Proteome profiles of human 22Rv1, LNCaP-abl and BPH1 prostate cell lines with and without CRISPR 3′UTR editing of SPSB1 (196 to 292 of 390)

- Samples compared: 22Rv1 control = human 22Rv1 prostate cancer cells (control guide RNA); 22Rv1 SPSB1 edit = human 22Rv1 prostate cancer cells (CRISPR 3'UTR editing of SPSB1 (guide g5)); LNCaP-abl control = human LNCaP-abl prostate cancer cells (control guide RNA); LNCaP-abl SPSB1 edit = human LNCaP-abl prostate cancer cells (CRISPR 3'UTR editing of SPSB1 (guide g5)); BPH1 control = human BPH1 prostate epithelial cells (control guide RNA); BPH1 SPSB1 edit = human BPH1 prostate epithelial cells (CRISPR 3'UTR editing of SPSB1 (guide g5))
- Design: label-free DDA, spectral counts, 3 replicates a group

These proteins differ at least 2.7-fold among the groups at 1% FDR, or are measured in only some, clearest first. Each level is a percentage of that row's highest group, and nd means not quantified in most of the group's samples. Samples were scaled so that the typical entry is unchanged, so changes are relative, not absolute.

- STAU1 Double-stranded RNA-binding protein Staufen homolog 1 [22Rv1 control = 34, 22Rv1 SPSB1 edit = 33, LNCaP-abl control = 19, LNCaP-abl SPSB1 edit = 23, BPH1 control = 79, BPH1 SPSB1 edit = 100]
- RAB21 Ras-related protein Rab-21 [22Rv1 control = 32, 22Rv1 SPSB1 edit = 31, LNCaP-abl control = 40, LNCaP-abl SPSB1 edit = 50, BPH1 control = 98, BPH1 SPSB1 edit = 100]
- SEPTIN9 Septin-9 [22Rv1 control = 36, 22Rv1 SPSB1 edit = 41, LNCaP-abl control = 43, LNCaP-abl SPSB1 edit = 53, BPH1 control = 88, BPH1 SPSB1 edit = 100]
- TUBB3 Tubulin beta-3 chain [22Rv1 control = 23, 22Rv1 SPSB1 edit = 57, LNCaP-abl control = 34, LNCaP-abl SPSB1 edit = 76, BPH1 control = 70, BPH1 SPSB1 edit = 100]
- HARS1 Histidine--tRNA ligase, cytoplasmic [22Rv1 control = 68, 22Rv1 SPSB1 edit = 67, LNCaP-abl control = 83, LNCaP-abl SPSB1 edit = 100, BPH1 control = 32, BPH1 SPSB1 edit = 41]
- GPD2 Glycerol-3-phosphate dehydrogenase, mitochondrial [22Rv1 control = nd, 22Rv1 SPSB1 edit = 9, LNCaP-abl control = nd, LNCaP-abl SPSB1 edit = nd, BPH1 control = 100, BPH1 SPSB1 edit = 58]
- LETM1 Mitochondrial proton/calcium exchanger protein [22Rv1 control = 98, 22Rv1 SPSB1 edit = 100, LNCaP-abl control = 64, LNCaP-abl SPSB1 edit = 69, BPH1 control = 24, BPH1 SPSB1 edit = 31]
- RRP1B Ribosomal RNA processing protein 1 homolog B [22Rv1 control = 100, 22Rv1 SPSB1 edit = 89, LNCaP-abl control = 38, LNCaP-abl SPSB1 edit = 30, BPH1 control = 16, BPH1 SPSB1 edit = 16]
- VAPA Vesicle-associated membrane protein-associated protein A [22Rv1 control = 32, 22Rv1 SPSB1 edit = 33, LNCaP-abl control = 47, LNCaP-abl SPSB1 edit = 51, BPH1 control = 100, BPH1 SPSB1 edit = 88]
- NCBP1 Nuclear cap-binding protein subunit 1 [22Rv1 control = 15, 22Rv1 SPSB1 edit = 15, LNCaP-abl control = 29, LNCaP-abl SPSB1 edit = 36, BPH1 control = 80, BPH1 SPSB1 edit = 100]
- RAB5C Ras-related protein Rab-5C [22Rv1 control = 37, 22Rv1 SPSB1 edit = 43, LNCaP-abl control = 38, LNCaP-abl SPSB1 edit = 57, BPH1 control = 99, BPH1 SPSB1 edit = 100]
- TM9SF3 Transmembrane 9 superfamily member 3 [22Rv1 control = 26, 22Rv1 SPSB1 edit = 20, LNCaP-abl control = 30, LNCaP-abl SPSB1 edit = 30, BPH1 control = 75, BPH1 SPSB1 edit = 100]
- CTSD Cathepsin D [22Rv1 control = nd, 22Rv1 SPSB1 edit = nd, LNCaP-abl control = nd, LNCaP-abl SPSB1 edit = 26, BPH1 control = 100, BPH1 SPSB1 edit = 81]
- GSTO1 Glutathione S-transferase omega-1 [22Rv1 control = 75, 22Rv1 SPSB1 edit = 70, LNCaP-abl control = 95, LNCaP-abl SPSB1 edit = 100, BPH1 control = 31, BPH1 SPSB1 edit = 56]
- HADH Hydroxyacyl-coenzyme A dehydrogenase, mitochondrial [22Rv1 control = 100, 22Rv1 SPSB1 edit = 88, LNCaP-abl control = 97, LNCaP-abl SPSB1 edit = 94, BPH1 control = 49, BPH1 SPSB1 edit = 37]
- SEC23A Protein transport protein Sec23A [22Rv1 control = 68, 22Rv1 SPSB1 edit = 62, LNCaP-abl control = 79, LNCaP-abl SPSB1 edit = 100, BPH1 control = 34, BPH1 SPSB1 edit = 44]
- DNM2 Dynamin-2 [22Rv1 control = 65, 22Rv1 SPSB1 edit = 89, LNCaP-abl control = 86, LNCaP-abl SPSB1 edit = 100, BPH1 control = 20, BPH1 SPSB1 edit = 50]
- TES Testin [22Rv1 control = 75, 22Rv1 SPSB1 edit = 100, LNCaP-abl control = 36, LNCaP-abl SPSB1 edit = 27, BPH1 control = 22, BPH1 SPSB1 edit = 46]
- MSN Moesin [22Rv1 control = 25, 22Rv1 SPSB1 edit = 33, LNCaP-abl control = 62, LNCaP-abl SPSB1 edit = 43, BPH1 control = 46, BPH1 SPSB1 edit = 100]
- AK4 Adenylate kinase 4, mitochondrial [22Rv1 control = 31, 22Rv1 SPSB1 edit = 31, LNCaP-abl control = 20, LNCaP-abl SPSB1 edit = nd, BPH1 control = 100, BPH1 SPSB1 edit = nd]
- RBM28 RNA-binding protein 28 [22Rv1 control = 100, 22Rv1 SPSB1 edit = 85, LNCaP-abl control = 29, LNCaP-abl SPSB1 edit = nd, BPH1 control = 37, BPH1 SPSB1 edit = 19]
- CPNE3 Copine-3 [22Rv1 control = 33, 22Rv1 SPSB1 edit = 39, LNCaP-abl control = 59, LNCaP-abl SPSB1 edit = 73, BPH1 control = 100, BPH1 SPSB1 edit = 76]
- GRPEL1 GrpE protein homolog 1, mitochondrial [22Rv1 control = 99, 22Rv1 SPSB1 edit = 100, LNCaP-abl control = 65, LNCaP-abl SPSB1 edit = 59, BPH1 control = 25, BPH1 SPSB1 edit = nd]
- RPRD1A Regulation of nuclear pre-mRNA domain-containing protein 1A [22Rv1 control = 100, 22Rv1 SPSB1 edit = 71, LNCaP-abl control = 59, LNCaP-abl SPSB1 edit = 57, BPH1 control = 14, BPH1 SPSB1 edit = 29]
- ATIC Bifunctional purine biosynthesis protein ATIC [22Rv1 control = 94, 22Rv1 SPSB1 edit = 90, LNCaP-abl control = 100, LNCaP-abl SPSB1 edit = 82, BPH1 control = 37, BPH1 SPSB1 edit = 49]
- ACAT1 Acetyl-CoA acetyltransferase, mitochondrial [22Rv1 control = 99, 22Rv1 SPSB1 edit = 100, LNCaP-abl control = 82, LNCaP-abl SPSB1 edit = 73, BPH1 control = 33, BPH1 SPSB1 edit = 25]
- SPCS2 Signal peptidase complex subunit 2 [22Rv1 control = 23, 22Rv1 SPSB1 edit = 23, LNCaP-abl control = 35, LNCaP-abl SPSB1 edit = 33, BPH1 control = 100, BPH1 SPSB1 edit = 87]
- NASP Nuclear autoantigenic sperm protein [22Rv1 control = 89, 22Rv1 SPSB1 edit = 100, LNCaP-abl control = 68, LNCaP-abl SPSB1 edit = 60, BPH1 control = 15, BPH1 SPSB1 edit = 25]
- RAB10 Ras-related protein Rab-10 [22Rv1 control = 32, 22Rv1 SPSB1 edit = 32, LNCaP-abl control = 24, LNCaP-abl SPSB1 edit = 38, BPH1 control = 87, BPH1 SPSB1 edit = 100]
- ATP6V1A V-type proton ATPase catalytic subunit A [22Rv1 control = 43, 22Rv1 SPSB1 edit = 53, LNCaP-abl control = 90, LNCaP-abl SPSB1 edit = 100, BPH1 control = nd, BPH1 SPSB1 edit = 32]
- PABPC4 Polyadenylate-binding protein 4 [22Rv1 control = 100, 22Rv1 SPSB1 edit = 100, LNCaP-abl control = 63, LNCaP-abl SPSB1 edit = 53, BPH1 control = 25, BPH1 SPSB1 edit = 33]
- NUP153 Nuclear pore complex protein Nup153 [22Rv1 control = 100, 22Rv1 SPSB1 edit = 96, LNCaP-abl control = 21, LNCaP-abl SPSB1 edit = nd, BPH1 control = 66, BPH1 SPSB1 edit = 27]
- SON Protein SON [22Rv1 control = 51, 22Rv1 SPSB1 edit = 37, LNCaP-abl control = 30, LNCaP-abl SPSB1 edit = 42, BPH1 control = 100, BPH1 SPSB1 edit = 92]
- CNP 2',3'-cyclic-nucleotide 3'-phosphodiesterase [22Rv1 control = 98, 22Rv1 SPSB1 edit = 100, LNCaP-abl control = 95, LNCaP-abl SPSB1 edit = 97, BPH1 control = 22, BPH1 SPSB1 edit = 22]
- S100A11 Protein S100-A11 [22Rv1 control = 37, 22Rv1 SPSB1 edit = 40, LNCaP-abl control = 50, LNCaP-abl SPSB1 edit = 59, BPH1 control = 97, BPH1 SPSB1 edit = 100]
- SMC3 Structural maintenance of chromosomes protein 3 [22Rv1 control = 98, 22Rv1 SPSB1 edit = 100, LNCaP-abl control = 90, LNCaP-abl SPSB1 edit = 77, BPH1 control = 46, BPH1 SPSB1 edit = 35]
- ERP44 Endoplasmic reticulum resident protein 44 [22Rv1 control = 37, 22Rv1 SPSB1 edit = 37, LNCaP-abl control = 41, LNCaP-abl SPSB1 edit = 43, BPH1 control = 98, BPH1 SPSB1 edit = 100]
- MTDH Protein LYRIC [22Rv1 control = 37, 22Rv1 SPSB1 edit = 46, LNCaP-abl control = 28, LNCaP-abl SPSB1 edit = 27, BPH1 control = 100, BPH1 SPSB1 edit = 81]
- DNAJC8 DnaJ homolog subfamily C member 8 [22Rv1 control = 99, 22Rv1 SPSB1 edit = 100, LNCaP-abl control = 84, LNCaP-abl SPSB1 edit = 76, BPH1 control = 22, BPH1 SPSB1 edit = 45]
- RAB1B Ras-related protein Rab-1B [22Rv1 control = 15, 22Rv1 SPSB1 edit = 15, LNCaP-abl control = 15, LNCaP-abl SPSB1 edit = 14, BPH1 control = 94, BPH1 SPSB1 edit = 100]
- RPL37A Large ribosomal subunit protein eL43 [22Rv1 control = 27, 22Rv1 SPSB1 edit = 37, LNCaP-abl control = 69, LNCaP-abl SPSB1 edit = 61, BPH1 control = 100, BPH1 SPSB1 edit = 81]
- PSPC1 Paraspeckle component 1 [22Rv1 control = 73, 22Rv1 SPSB1 edit = 100, LNCaP-abl control = 35, LNCaP-abl SPSB1 edit = 35, BPH1 control = 69, BPH1 SPSB1 edit = 72]
- ABCE1 ATP-binding cassette sub-family E member 1 [22Rv1 control = 100, 22Rv1 SPSB1 edit = 92, LNCaP-abl control = 99, LNCaP-abl SPSB1 edit = 84, BPH1 control = 33, BPH1 SPSB1 edit = 56]
- HEXB Beta-hexosaminidase subunit beta [22Rv1 control = 23, 22Rv1 SPSB1 edit = 23, LNCaP-abl control = nd, LNCaP-abl SPSB1 edit = nd, BPH1 control = 100, BPH1 SPSB1 edit = 85]
- DHCR7 7-dehydrocholesterol reductase [22Rv1 control = 21, 22Rv1 SPSB1 edit = 21, LNCaP-abl control = 42, LNCaP-abl SPSB1 edit = 49, BPH1 control = 100, BPH1 SPSB1 edit = 76]
- DDOST Dolichyl-diphosphooligosaccharide--protein glycosyltransferase 48 kDa subunit [22Rv1 control = 37, 22Rv1 SPSB1 edit = 37, LNCaP-abl control = 37, LNCaP-abl SPSB1 edit = 43, BPH1 control = 99, BPH1 SPSB1 edit = 100]
- RRP12 RRP12-like protein [22Rv1 control = 86, 22Rv1 SPSB1 edit = 80, LNCaP-abl control = 70, LNCaP-abl SPSB1 edit = 26, BPH1 control = 100, BPH1 SPSB1 edit = 45]
- BAZ1B Tyrosine-protein kinase BAZ1B [22Rv1 control = 100, 22Rv1 SPSB1 edit = 64, LNCaP-abl control = 21, LNCaP-abl SPSB1 edit = nd, BPH1 control = nd, BPH1 SPSB1 edit = nd]
- NAT10 RNA cytidine acetyltransferase [22Rv1 control = 83, 22Rv1 SPSB1 edit = 42, LNCaP-abl control = 90, LNCaP-abl SPSB1 edit = 30, BPH1 control = 100, BPH1 SPSB1 edit = nd]
- RAB14 Ras-related protein Rab-14 [22Rv1 control = 29, 22Rv1 SPSB1 edit = 29, LNCaP-abl control = 29, LNCaP-abl SPSB1 edit = 34, BPH1 control = 100, BPH1 SPSB1 edit = 94]
- UROD Uroporphyrinogen decarboxylase [22Rv1 control = 100, 22Rv1 SPSB1 edit = 91, LNCaP-abl control = 22, LNCaP-abl SPSB1 edit = 19, BPH1 control = nd, BPH1 SPSB1 edit = nd]
- COPS2 COP9 signalosome complex subunit 2 [22Rv1 control = 47, 22Rv1 SPSB1 edit = 59, LNCaP-abl control = 94, LNCaP-abl SPSB1 edit = 100, BPH1 control = 29, BPH1 SPSB1 edit = 43]
- ARCN1 Coatomer subunit delta [22Rv1 control = 36, 22Rv1 SPSB1 edit = 37, LNCaP-abl control = 65, LNCaP-abl SPSB1 edit = 68, BPH1 control = 99, BPH1 SPSB1 edit = 100]
- REEP5 Receptor expression-enhancing protein 5 [22Rv1 control = nd, 22Rv1 SPSB1 edit = nd, LNCaP-abl control = 32, LNCaP-abl SPSB1 edit = 45, BPH1 control = 97, BPH1 SPSB1 edit = 100]
- NPC2 NPC intracellular cholesterol transporter 2 [22Rv1 control = nd, 22Rv1 SPSB1 edit = nd, LNCaP-abl control = nd, LNCaP-abl SPSB1 edit = 29, BPH1 control = 98, BPH1 SPSB1 edit = 100]
- HUWE1 E3 ubiquitin-protein ligase HUWE1 [22Rv1 control = 100, 22Rv1 SPSB1 edit = 45, LNCaP-abl control = 72, LNCaP-abl SPSB1 edit = 21, BPH1 control = nd, BPH1 SPSB1 edit = nd]
- SEC63 Translocation protein SEC63 homolog [22Rv1 control = 34, 22Rv1 SPSB1 edit = 36, LNCaP-abl control = 42, LNCaP-abl SPSB1 edit = 43, BPH1 control = 100, BPH1 SPSB1 edit = 90]
- UGGT1 UDP-glucose:glycoprotein glucosyltransferase 1 [22Rv1 control = 20, 22Rv1 SPSB1 edit = 51, LNCaP-abl control = 20, LNCaP-abl SPSB1 edit = 34, BPH1 control = 100, BPH1 SPSB1 edit = 50]
- SRP72 Signal recognition particle subunit SRP72 [22Rv1 control = 49, 22Rv1 SPSB1 edit = 39, LNCaP-abl control = 100, LNCaP-abl SPSB1 edit = 57, BPH1 control = 24, BPH1 SPSB1 edit = 17]
- RTN4 Reticulon-4 [22Rv1 control = 26, 22Rv1 SPSB1 edit = 36, LNCaP-abl control = 36, LNCaP-abl SPSB1 edit = 42, BPH1 control = 88, BPH1 SPSB1 edit = 100]
- COTL1 Coactosin-like protein [22Rv1 control = 24, 22Rv1 SPSB1 edit = 30, LNCaP-abl control = 29, LNCaP-abl SPSB1 edit = 29, BPH1 control = 49, BPH1 SPSB1 edit = 100]
- ALDH9A1 4-trimethylaminobutyraldehyde dehydrogenase [22Rv1 control = 95, 22Rv1 SPSB1 edit = 82, LNCaP-abl control = 98, LNCaP-abl SPSB1 edit = 100, BPH1 control = 30, BPH1 SPSB1 edit = 30]
- DSTN Destrin [22Rv1 control = 35, 22Rv1 SPSB1 edit = 47, LNCaP-abl control = 51, LNCaP-abl SPSB1 edit = 100, BPH1 control = 36, BPH1 SPSB1 edit = 69]
- VCL Vinculin [22Rv1 control = 80, 22Rv1 SPSB1 edit = 81, LNCaP-abl control = 81, LNCaP-abl SPSB1 edit = 100, BPH1 control = 34, BPH1 SPSB1 edit = 68]
- PSMC4 26S proteasome regulatory subunit 6B [22Rv1 control = 72, 22Rv1 SPSB1 edit = 72, LNCaP-abl control = 100, LNCaP-abl SPSB1 edit = 75, BPH1 control = 48, BPH1 SPSB1 edit = 37]
- RPN2 Dolichyl-diphosphooligosaccharide--protein glycosyltransferase subunit 2 [22Rv1 control = 22, 22Rv1 SPSB1 edit = 25, LNCaP-abl control = 30, LNCaP-abl SPSB1 edit = 35, BPH1 control = 98, BPH1 SPSB1 edit = 100]
- TXNRD1 Thioredoxin reductase 1, cytoplasmic [22Rv1 control = 51, 22Rv1 SPSB1 edit = 52, LNCaP-abl control = 100, LNCaP-abl SPSB1 edit = 56, BPH1 control = 35, BPH1 SPSB1 edit = 56]
- SRPRB Signal recognition particle receptor subunit beta [22Rv1 control = 18, 22Rv1 SPSB1 edit = 18, LNCaP-abl control = 22, LNCaP-abl SPSB1 edit = 43, BPH1 control = 87, BPH1 SPSB1 edit = 100]
- DDX27 Probable ATP-dependent RNA helicase DDX27 [22Rv1 control = 52, 22Rv1 SPSB1 edit = 46, LNCaP-abl control = 38, LNCaP-abl SPSB1 edit = 23, BPH1 control = 100, BPH1 SPSB1 edit = 65]
- RPLP2 Large ribosomal subunit protein P2 [22Rv1 control = 79, 22Rv1 SPSB1 edit = 100, LNCaP-abl control = 46, LNCaP-abl SPSB1 edit = 39, BPH1 control = 24, BPH1 SPSB1 edit = 25]
- PYCR1 Pyrroline-5-carboxylate reductase 1, mitochondrial [22Rv1 control = 79, 22Rv1 SPSB1 edit = 57, LNCaP-abl control = 100, LNCaP-abl SPSB1 edit = 33, BPH1 control = nd, BPH1 SPSB1 edit = nd]
- NHERF1 Na(+)/H(+) exchange regulatory cofactor NHE-RF1 [22Rv1 control = 67, 22Rv1 SPSB1 edit = 100, LNCaP-abl control = 33, LNCaP-abl SPSB1 edit = 84, BPH1 control = nd, BPH1 SPSB1 edit = nd]
- GPX1 Glutathione peroxidase 1 [22Rv1 control = 80, 22Rv1 SPSB1 edit = 93, LNCaP-abl control = 33, LNCaP-abl SPSB1 edit = 56, BPH1 control = 85, BPH1 SPSB1 edit = 100]
- PRPS1 Ribose-phosphate pyrophosphokinase 1 [22Rv1 control = 70, 22Rv1 SPSB1 edit = 59, LNCaP-abl control = 100, LNCaP-abl SPSB1 edit = 96, BPH1 control = 26, BPH1 SPSB1 edit = nd]
- ACTR1A Alpha-centractin [22Rv1 control = 86, 22Rv1 SPSB1 edit = 93, LNCaP-abl control = 100, LNCaP-abl SPSB1 edit = 90, BPH1 control = 29, BPH1 SPSB1 edit = 30]
- HINT1 Adenosine 5'-monophosphoramidase HINT1 [22Rv1 control = 100, 22Rv1 SPSB1 edit = 91, LNCaP-abl control = 82, LNCaP-abl SPSB1 edit = 87, BPH1 control = 24, BPH1 SPSB1 edit = 40]
- CAD Multifunctional protein CAD [22Rv1 control = 59, 22Rv1 SPSB1 edit = 24, LNCaP-abl control = 100, LNCaP-abl SPSB1 edit = 61, BPH1 control = 29, BPH1 SPSB1 edit = 43]
- EIF2A Eukaryotic translation initiation factor 2A [22Rv1 control = nd, 22Rv1 SPSB1 edit = nd, LNCaP-abl control = nd, LNCaP-abl SPSB1 edit = 21, BPH1 control = 80, BPH1 SPSB1 edit = 100]
- COPG1 Coatomer subunit gamma-1 [22Rv1 control = 44, 22Rv1 SPSB1 edit = 27, LNCaP-abl control = 69, LNCaP-abl SPSB1 edit = 59, BPH1 control = 99, BPH1 SPSB1 edit = 100]
- PAK2 Serine/threonine-protein kinase PAK 2 [22Rv1 control = 39, 22Rv1 SPSB1 edit = 40, LNCaP-abl control = 26, LNCaP-abl SPSB1 edit = 44, BPH1 control = 72, BPH1 SPSB1 edit = 100]
- RCN1 Reticulocalbin-1 [22Rv1 control = 81, 22Rv1 SPSB1 edit = 100, LNCaP-abl control = 50, LNCaP-abl SPSB1 edit = 60, BPH1 control = 24, BPH1 SPSB1 edit = 22]
- WBP11 WW domain-binding protein 11 [22Rv1 control = 98, 22Rv1 SPSB1 edit = 100, LNCaP-abl control = 67, LNCaP-abl SPSB1 edit = 43, BPH1 control = 33, BPH1 SPSB1 edit = 24]
- PAFAH1B1 Platelet-activating factor acetylhydrolase IB subunit alpha [22Rv1 control = 53, 22Rv1 SPSB1 edit = 53, LNCaP-abl control = 89, LNCaP-abl SPSB1 edit = 100, BPH1 control = 32, BPH1 SPSB1 edit = 55]
- PRKAR2A cAMP-dependent protein kinase type II-alpha regulatory subunit [22Rv1 control = 100, 22Rv1 SPSB1 edit = 99, LNCaP-abl control = 89, LNCaP-abl SPSB1 edit = 74, BPH1 control = 36, BPH1 SPSB1 edit = 37]
- EBNA1BP2 EBNA1 binding protein 2 [22Rv1 control = 74, 22Rv1 SPSB1 edit = 59, LNCaP-abl control = 50, LNCaP-abl SPSB1 edit = 35, BPH1 control = 100, BPH1 SPSB1 edit = 81]
- RRS1 Ribosome biogenesis regulatory protein homolog [22Rv1 control = 100, 22Rv1 SPSB1 edit = 94, LNCaP-abl control = 44, LNCaP-abl SPSB1 edit = 30, BPH1 control = 77, BPH1 SPSB1 edit = 69]
- DDX47 Probable ATP-dependent RNA helicase DDX47 [22Rv1 control = 30, 22Rv1 SPSB1 edit = 30, LNCaP-abl control = 38, LNCaP-abl SPSB1 edit = 39, BPH1 control = 100, BPH1 SPSB1 edit = 76]
- ABCD3 ATP-binding cassette sub-family D member 3 [22Rv1 control = nd, 22Rv1 SPSB1 edit = nd, LNCaP-abl control = 39, LNCaP-abl SPSB1 edit = 39, BPH1 control = 100, BPH1 SPSB1 edit = 83]
- IGF2BP2 Insulin-like growth factor 2 mRNA-binding protein 2 [22Rv1 control = 44, 22Rv1 SPSB1 edit = 36, LNCaP-abl control = 66, LNCaP-abl SPSB1 edit = 50, BPH1 control = 88, BPH1 SPSB1 edit = 100]
- H2AC18 Histone H2A type 2-A [22Rv1 control = 100, 22Rv1 SPSB1 edit = 83, LNCaP-abl control = 27, LNCaP-abl SPSB1 edit = 31, BPH1 control = nd, BPH1 SPSB1 edit = nd]
- ANXA7 Annexin A7 [22Rv1 control = 32, 22Rv1 SPSB1 edit = 38, LNCaP-abl control = 100, LNCaP-abl SPSB1 edit = 79, BPH1 control = 72, BPH1 SPSB1 edit = 72]
- SEC24C Protein transport protein Sec24C [22Rv1 control = 81, 22Rv1 SPSB1 edit = 72, LNCaP-abl control = 100, LNCaP-abl SPSB1 edit = 91, BPH1 control = 25, BPH1 SPSB1 edit = nd]
- CALU Calumenin [22Rv1 control = 75, 22Rv1 SPSB1 edit = 100, LNCaP-abl control = 33, LNCaP-abl SPSB1 edit = 34, BPH1 control = 58, BPH1 SPSB1 edit = 72]
- GNL3 Guanine nucleotide-binding protein-like 3 [22Rv1 control = 100, 22Rv1 SPSB1 edit = 66, LNCaP-abl control = 50, LNCaP-abl SPSB1 edit = 32, BPH1 control = 51, BPH1 SPSB1 edit = 32]
- MSH2 DNA mismatch repair protein Msh2 [22Rv1 control = 91, 22Rv1 SPSB1 edit = 91, LNCaP-abl control = 100, LNCaP-abl SPSB1 edit = 89, BPH1 control = 50, BPH1 SPSB1 edit = 31]
- RRP1 Ribosomal RNA processing protein 1 homolog A [22Rv1 control = 100, 22Rv1 SPSB1 edit = 56, LNCaP-abl control = 45, LNCaP-abl SPSB1 edit = 26, BPH1 control = 57, BPH1 SPSB1 edit = 34]
- CBX5 Chromobox protein homolog 5 [22Rv1 control = 80, 22Rv1 SPSB1 edit = 100, LNCaP-abl control = 74, LNCaP-abl SPSB1 edit = 54, BPH1 control = 28, BPH1 SPSB1 edit = 28]